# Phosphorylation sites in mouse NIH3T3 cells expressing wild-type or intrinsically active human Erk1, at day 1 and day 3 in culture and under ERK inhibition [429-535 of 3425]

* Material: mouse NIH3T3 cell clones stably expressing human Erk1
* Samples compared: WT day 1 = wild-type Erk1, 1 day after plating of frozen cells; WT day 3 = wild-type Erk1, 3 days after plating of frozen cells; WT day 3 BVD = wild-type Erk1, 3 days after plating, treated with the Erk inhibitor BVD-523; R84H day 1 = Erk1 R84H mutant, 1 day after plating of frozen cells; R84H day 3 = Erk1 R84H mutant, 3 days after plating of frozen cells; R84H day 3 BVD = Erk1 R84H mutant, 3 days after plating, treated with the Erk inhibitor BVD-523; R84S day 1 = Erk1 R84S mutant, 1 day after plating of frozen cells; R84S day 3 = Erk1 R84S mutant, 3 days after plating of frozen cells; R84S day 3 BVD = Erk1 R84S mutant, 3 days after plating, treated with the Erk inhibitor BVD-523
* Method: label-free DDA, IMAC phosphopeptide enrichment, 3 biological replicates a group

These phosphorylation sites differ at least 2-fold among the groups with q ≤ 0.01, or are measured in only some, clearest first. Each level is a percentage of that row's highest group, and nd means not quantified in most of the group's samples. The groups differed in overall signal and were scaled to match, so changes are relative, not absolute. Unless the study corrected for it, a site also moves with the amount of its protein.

| symbol | residue | protein id | description | WT day 1 | WT day 3 | WT day 3 BVD | R84H day 1 | R84H day 3 | R84H day 3 BVD | R84S day 1 | R84S day 3 | R84S day 3 BVD |
| --- | --- | --- | --- | --- | --- | --- | --- | --- | --- | --- | --- | --- |
| Kif11 | T925 | Q6P9P6 | Kinesin-like protein KIF11 | 100 | 17 | 29 | 73 | 29 | 62 | 76 | 44 | 55 |
| Cdk16 | S153 | Q04735 | Cyclin-dependent kinase 16 | 89 | 95 | 25 | 100 | 22 | 18 | 78 | nd | 18 |
| Arhgef17 | S79 | Q80U35 | Rho guanine nucleotide exchange factor 17 | 89 | 100 | 20 | 92 | nd | 31 | 89 | 98 | 23 |
| Adgra2 | S1104 | Q91ZV8 | Adhesion G protein-coupled receptor A2 | 16 | 23 | 35 | 39 | 100 | 95 | 32 | 37 | 49 |
| Ankrd17 | S1705 | Q99NH0 | Ankyrin repeat domain-containing protein 17 | 81 | 36 | 19 | 92 | 24 | 25 | 100 | 49 | 30 |
| E2f4 | T14 | Q8R0K9 | Transcription factor E2F4 | 88 | 18 | nd | 97 | nd | nd | 100 | 28 | nd |
| Gas2l1 | S482 | Q8JZP9 | GAS2-like protein 1 | 82 | 100 | 29 | 89 | 20 | 20 | 88 | 66 | 17 |
| Ctnnd1 | T869 | P30999 | Catenin delta-1 | nd | 50 | nd | 90 | 25 | 21 | 100 | 49 | 16 |
| Map4k4 | S894 | P97820 | Mitogen-activated protein kinase kinase kinase kinase 4 | 69 | 100 | 38 | 90 | 40 | nd | 82 | 82 | 16 |
| Larp1 | T759 | Q6ZQ58 | La-related protein 1 | 53 | 100 | 20 | nd | 11 | 9 | 27 | 47 | nd |
| Hmga2 | S44 | P52927 | High mobility group protein HMGI-C | 21 | 10 | 11 | 100 | 45 | 37 | 43 | 42 | 29 |
| Cobll1 | S1266 | Q3UMF0 | Cordon-bleu protein-like 1 | 59 | 64 | nd | 49 | 12 | 17 | 42 | 100 | 11 |
| Baiap2 | S367 | Q8BKX1 | BAR/IMD domain-containing adapter protein 2 | 93 | 95 | 19 | 100 | 14 | 17 | 75 | 48 | 13 |
| Thrap3 | S253 | Q569Z6 | Thyroid hormone receptor-associated protein 3 | 79 | 33 | 18 | 75 | 38 | 28 | 100 | 41 | 26 |
| Nopchap1 | S177 | Q9CX66 | NOP protein chaperone 1 | 100 | 23 | 20 | 93 | 20 | 20 | 99 | 33 | 27 |
| Ubl7 | S230 | Q91W67 | Ubiquitin-like protein 7 | 4 | 10 | 57 | 6 | 9 | 100 | 5 | 16 | 35 |
| Tpx2 | S737 | A2APB8 | Targeting protein for Xklp2 | 86 | 25 | 18 | 70 | 27 | 26 | 100 | 38 | 28 |
| Melk | S497 | Q61846 | Maternal embryonic leucine zipper kinase | 86 | 32 | nd | 100 | nd | 15 | 93 | 23 | 20 |
| Msh6 | S261 | P54276 | DNA mismatch repair protein Msh6 | 24 | 22 | 48 | 7 | 65 | 98 | 8 | 34 | 100 |
| Clspn | S787 | Q80YR7 | Claspin | 51 | 14 | nd | 100 | nd | nd | 61 | 14 | nd |
| Thrap3 | S860 | Q569Z6 | Thyroid hormone receptor-associated protein 3 | 13 | 31 | 26 | 24 | 63 | 86 | 24 | 100 | 56 |
| Tcp1 | S551 | P11983 | T-complex protein 1 subunit alpha | 14 | 21 | 19 | 58 | 63 | 71 | 61 | 62 | 100 |
| Rassf1 | S203 | Q99MK9 | Ras association domain-containing protein 1 | 71 | 62 | nd | 100 | nd | 18 | 83 | 54 | 25 |
| Abl2 | S621 | Q4JIM5 | Tyrosine-protein kinase ABL2 | 84 | 49 | 24 | 100 | 14 | 15 | 89 | 23 | nd |
| Ablim1 | S475 | Q8K4G5 | Actin-binding LIM protein 1 | 91 | 100 | 79 | 18 | 13 | 13 | 27 | 25 | 30 |
| R3hdm2 | S381 | Q80TM6 | R3H domain-containing protein 2 | 58 | 93 | 21 | 90 | 24 | 34 | 64 | 100 | 26 |
| Dusp6 | S351 | Q9DBB1 | Dual specificity protein phosphatase 6 | 13 | 20 | nd | 100 | 71 | nd | 52 | 54 | nd |
| Ctnnd1 | S268 | P30999 | Catenin delta-1 | 100 | 50 | nd | 76 | 21 | 19 | 74 | 35 | 3 |
| Leo1 | S280 | Q5XJE5 | RNA polymerase-associated protein LEO1 | 22 | 30 | 42 | 17 | 76 | 70 | 19 | 42 | 100 |
| Lmna | S653 | P48678 | Prelamin-A/C | 100 | 39 | 26 | 79 | 28 | 21 | 98 | 41 | 31 |
| Dclk1 | S32 | Q9JLM8 | Serine/threonine-protein kinase DCLK1 | 100 | 83 | nd | 43 | 25 | 6 | 81 | 40 | 9 |
| Tex264 | S243 | E9Q137 | Testis-expressed protein 264 homolog | 100 | nd | 11 | 51 | 8 | 27 | 56 | 28 | 23 |
| Filip1l | S1047 | Q6P6L0 | Filamin A-interacting protein 1-like | 42 | 65 | 21 | 87 | 25 | 26 | 81 | 100 | 24 |
| Kif1c | S494 | O35071 | Kinesin-like protein KIF1C | 100 | 22 | 26 | 65 | 35 | 47 | 72 | 38 | 42 |
| Flii | S436 | Q9JJ28 | Protein flightless-1 homolog | 37 | 100 | 51 | 63 | 14 | 12 | 39 | 52 | 19 |
| Rai14 | S318 | Q9EP71 | Ankycorbin | 100 | 55 | 20 | 56 | 33 | 22 | 96 | 56 | 29 |
| Ncam1 | S887 | P13595 | Neural cell adhesion molecule 1 | 100 | 40 | nd | 36 | 11 | 11 | 56 | 22 | 22 |
| Plekha1 | S375 | Q8BUL6 | Pleckstrin homology domain-containing family A member 1 | nd | nd | 13 | 100 | nd | 8 | nd | nd | nd |
| Champ1 | S603 | Q8K327 | Chromosome alignment-maintaining phosphoprotein 1 | 83 | 31 | 18 | 97 | 29 | 17 | 100 | 50 | 27 |
| Clasrp | S541 | Q8CFC7 | CLK4-associating serine/arginine rich protein | 84 | 61 | 20 | 77 | 24 | 20 | 100 | 63 | 18 |
| Supt6h | T1523 | Q62383 | Transcription elongation factor SPT6 | 89 | 96 | 49 | nd | 27 | 20 | 100 | 58 | 18 |
| Pcm1 | S384 | Q9R0L6 | Pericentriolar material 1 protein | 100 | 76 | 25 | 58 | 20 | 11 | 57 | 45 | 17 |
| Plxna1 | S1633 | P70206 | Plexin-A1 | 54 | 48 | nd | 100 | 19 | 14 | 65 | 46 | 15 |
| Sh3bp1 | S632 | P55194 | SH3 domain-binding protein 1 | 100 | 95 | nd | 74 | 44 | nd | 94 | 75 | 18 |
| Cep170 | S1384 | Q6A065 | Centrosomal protein of 170 kDa | 46 | nd | nd | nd | 13 | 13 | nd | 100 | 8 |
| Zyx | S336 | Q62523 | Zyxin | 80 | 66 | 26 | 58 | 33 | 22 | 100 | 55 | 30 |
| Wiz | S1039 | O88286 | Protein Wiz | 35 | 36 | 16 | 39 | 33 | 14 | 100 | 60 | 27 |
| Tacc1 | S376 | Q6Y685 | Transforming acidic coiled-coil-containing protein 1 | 50 | 74 | 21 | 55 | 100 | 15 | 63 | 91 | 18 |
| Smpd4 | S749 | Q6ZPR5 | Sphingomyelin phosphodiesterase 4 | 79 | 19 | 20 | 64 | 23 | 19 | 100 | 33 | 26 |
| Bcl9l | S102 | Q67FY2 | B-cell CLL/lymphoma 9-like protein | 100 | 54 | 28 | 84 | 18 | 20 | 96 | 42 | 23 |
| Pabir1 | S59 | Q9DB52 | P2R1A-PPP2R2A-interacting phosphatase regulator 1 | 100 | 61 | nd | 100 | 7 | nd | 93 | 38 | nd |
| Rrm2 | T33 | P11157 | Ribonucleoside-diphosphate reductase subunit M2 | 100 | nd | 11 | 66 | nd | 15 | 98 | 21 | nd |
| Foxm1 | S669 | O08696 | Forkhead box protein M1 | 100 | 15 | nd | 89 | nd | 16 | 97 | 24 | 16 |
| Sipa1l1 | S1544 | Q8C0T5 | Signal-induced proliferation-associated 1-like protein 1 | 100 | 93 | 9 | 82 | nd | nd | 89 | 70 | 43 |
| Dnmt1 | S125 | P13864 | DNA (cytosine-5)-methyltransferase 1 | 83 | 25 | 18 | 81 | 13 | 17 | 100 | nd | 16 |
| Slain2 | S414 | Q8CI08 | SLAIN motif-containing protein 2 | 100 | 64 | nd | 99 | nd | 18 | nd | nd | 15 |
| Vmn2r26 | T461 and/or S467 | Q6TAC4 | Vomeronasal type-2 receptor 26 | 51 | 23 | nd | 100 | nd | nd | nd | 10 | nd |
| Dock7 | S1422 | Q8R1A4 | Dedicator of cytokinesis protein 7 | 66 | 78 | 17 | 85 | 15 | 15 | 69 | 100 | 14 |
| Lrch3 | S419 | Q8BVU0 | DISP complex protein LRCH3 | 100 | nd | 15 | 88 | 17 | 22 | 90 | 32 | 22 |
| Prrc2a | S1145 | Q7TSC1 | Protein PRRC2A | 100 | 46 | 30 | 79 | 20 | 20 | 94 | 35 | 16 |
| Dock8 | S905 | Q8C147 | Dedicator of cytokinesis protein 8 | nd | 25 | nd | 100 | nd | 12 | 91 | nd | 19 |
| Hnrnpm | S527 | Q9D0E1 | Heterogeneous nuclear ribonucleoprotein M | 50 | 60 | nd | 94 | 13 | 17 | 56 | 100 | nd |
| Pdcd4 | S94 | Q61823 | Programmed cell death protein 4 | 35 | 70 | 100 | 23 | 69 | 99 | 17 | 67 | 76 |
| Ccdc86 | T3 | Q9JJ89 | Coiled-coil domain-containing protein 86 | nd | 11 | nd | 100 | nd | nd | nd | 7 | nd |
| Msl1 | S127 | Q6PDM1 | Male-specific lethal 1 homolog | 75 | 33 | nd | 100 | 13 | nd | 90 | 32 | nd |
| Wdr81 | S1570 | Q5ND34 | WD repeat-containing protein 81 | 100 | 93 | 34 | 19 | 25 | nd | 66 | 68 | 15 |
| Gorasp2 | S418 | Q99JX3 | Golgi reassembly-stacking protein 2 | 100 | 22 | 16 | 66 | 19 | 17 | 49 | 27 | 17 |
| Inf2 | S1225 | Q0GNC1 | Inverted formin-2 | 9 | 11 | 30 | nd | 100 | 83 | nd | 25 | 68 |
| Usp36 | S841 | B1AQJ2 | Ubiquitin carboxyl-terminal hydrolase 36 | 100 | 65 | 43 | 81 | 30 | 19 | 78 | 30 | 15 |
| Brca1 | T1199 | P48754 | Breast cancer type 1 susceptibility protein homolog | 73 | 25 | nd | 100 | nd | nd | 91 | nd | 7 |
| Farp2 | S863 | Q91VS8 | FERM, ARHGEF and pleckstrin domain-containing protein 2 | 45 | 100 | 34 | 23 | 23 | 16 | 60 | 53 | 33 |
| Lmna | S652 | P48678 | Prelamin-A/C | 100 | 37 | 26 | 75 | 28 | 21 | 98 | 41 | 31 |
| Ptpn21 | S673 | Q62136 | Tyrosine-protein phosphatase non-receptor type 21 | 100 | 93 | 18 | 77 | nd | nd | 64 | 29 | nd |
| Rsl1d1 | T429 | Q8BVY0 | Ribosomal L1 domain-containing protein 1 | 100 | nd | nd | nd | 5 | nd | nd | nd | nd |
| Smtn | S798 | Q921U8 | Smoothelin | 71 | 58 | nd | 100 | 18 | 10 | 96 | 79 | 11 |
| Chchd2 | S45 | Q9D1L0 | Coiled-coil-helix-coiled-coil-helix domain-containing protein 2 | 86 | 40 | 22 | nd | nd | 11 | 100 | 30 | nd |
| Plekho2 | S403 | Q8K124 | Pleckstrin homology domain-containing family O member 2 | 39 | 22 | 13 | 69 | 7 | 36 | 100 | 15 | 32 |
| Myg1 | S283 | Q9JK81 | MYG1 exonuclease | 20 | 24 | nd | 100 | 93 | 94 | 83 | 73 | 92 |
| Pdgfrb | S996 | P05622 | Platelet-derived growth factor receptor beta | 88 | 89 | 33 | 88 | 30 | 23 | 86 | 100 | 17 |
| Dact3 | S6 | Q0PHV7 | Dapper homolog 3 | 35 | 100 | 32 | 55 | 18 | 23 | 36 | 87 | 18 |
| Arhgap21 | S918 | Q6DFV3 | Rho GTPase-activating protein 21 | 51 | 100 | 51 | 27 | 37 | 20 | 24 | 55 | 22 |
| Mff | S131 | Q6PCP5 | Mitochondrial fission factor | 99 | 93 | 32 | 100 | 26 | 20 | 92 | 59 | 21 |
| Clasp1 | S600 | Q80TV8 | CLIP-associating protein 1 | 74 | 100 | nd | 74 | 13 | 18 | 72 | 55 | nd |
| Dock7 | S452 | Q8R1A4 | Dedicator of cytokinesis protein 7 | 22 | 42 | 57 | 41 | 88 | 59 | 26 | 100 | 72 |
| Rapgef2 | S585 | Q8CHG7 | Rap guanine nucleotide exchange factor 2 | 69 | 60 | nd | 100 | 23 | 11 | nd | 50 | 12 |
| Tbc1d4 | S598 | Q8BYJ6 | TBC1 domain family member 4 | 78 | 100 | 15 | 80 | 22 | 35 | 58 | 85 | 20 |
| Ahsa2 | S189 | Q8N9S3 | Activator of 90 kDa heat shock protein ATPase homolog 2 | 100 | 25 | nd | 48 | nd | 12 | 86 | 33 | 13 |
| Atxn2 | T710 | O70305 | Ataxin-2 | 100 | 70 | 35 | 93 | 25 | 29 | 78 | 53 | 21 |
| Gprc5a | S344 | Q8BHL4 | Retinoic acid-induced protein 3 | 74 | 19 | nd | 78 | 19 | 19 | 100 | 32 | 27 |
| Ncaph | S25 | Q8C156 | Condensin complex subunit 2 | 100 | 45 | 20 | 81 | 18 | nd | 98 | 43 | 18 |
| Anln | S318 | Q8K298 | Anillin | 88 | 26 | 19 | 81 | 23 | 20 | 100 | 52 | 34 |
| Nav1 | S455 | Q8CH77 | Neuron navigator 1 | 90 | 88 | 17 | 99 | 13 | nd | 100 | 67 | nd |
| Eps8 | T317 | Q08509 | Epidermal growth factor receptor kinase substrate 8 | 72 | 51 | nd | 64 | 26 | 22 | 100 | 32 | 15 |
| Luzp1 | S746 | Q8R4U7 | Leucine zipper protein 1 | 79 | 63 | 22 | 100 | 20 | 26 | 74 | 48 | 13 |
| Pacs1 | S493 | Q8K212 | Phosphofurin acidic cluster sorting protein 1 | 99 | 27 | 19 | 100 | 25 | 24 | 65 | 44 | 28 |
| Uhrf1 | S76 | Q8VDF2 | E3 ubiquitin-protein ligase UHRF1 | 100 | nd | 19 | 70 | 24 | 37 | 100 | 33 | 53 |
| Iws1 | S196 | Q8C1D8 | Protein IWS1 homolog | nd | 4 | 38 | nd | 65 | 77 | nd | 38 | 100 |
| Pik3c2a | S261 | Q61194 | Phosphatidylinositol 4-phosphate 3-kinase C2 domain-containing subunit alpha | 85 | 100 | 31 | 38 | 46 | 15 | 86 | 58 | 26 |
| Nfic | S333 | P70255 | Nuclear factor 1 C-type | 84 | 49 | 15 | 90 | 29 | 19 | 100 | 59 | 21 |
| Rhbdf1 | S76 | Q6PIX5 | Inactive rhomboid protein 1 | 100 | 82 | 42 | 55 | 24 | 31 | 65 | 74 | 19 |
| Sh3pxd2a | S721 | O89032 | SH3 and PX domain-containing protein 2A | 100 | 99 | nd | 96 | nd | 28 | 91 | 58 | 16 |
| Zc3h13 | S1093 | E9Q784 | Zinc finger CCCH domain-containing protein 13 | 18 | 28 | 64 | 31 | 63 | 100 | 26 | 39 | 70 |
| Kiaa1671 | S302 | Q8BRV5 | Uncharacterized protein KIAA1671 | 100 | 98 | nd | 39 | nd | nd | 57 | 34 | 8 |
| Dennd4c | S1096 | A6H8H2 | DENN domain-containing protein 4C | 97 | 88 | nd | 100 | 29 | nd | 99 | 61 | 18 |
| Hps5 | S563 | P59438 | BLOC-2 complex member HPS5 | 100 | 74 | 53 | 98 | 35 | 29 | 82 | 19 | 28 |
| Jun | S73 | P05627 | Transcription factor Jun | 77 | 37 | 38 | 100 | 39 | 13 | 74 | 43 | 21 |
| Nop56 | T546 | Q9D6Z1 | Nucleolar protein 56 | 69 | 31 | 6 | 64 | 24 | 15 | 100 | 42 | 40 |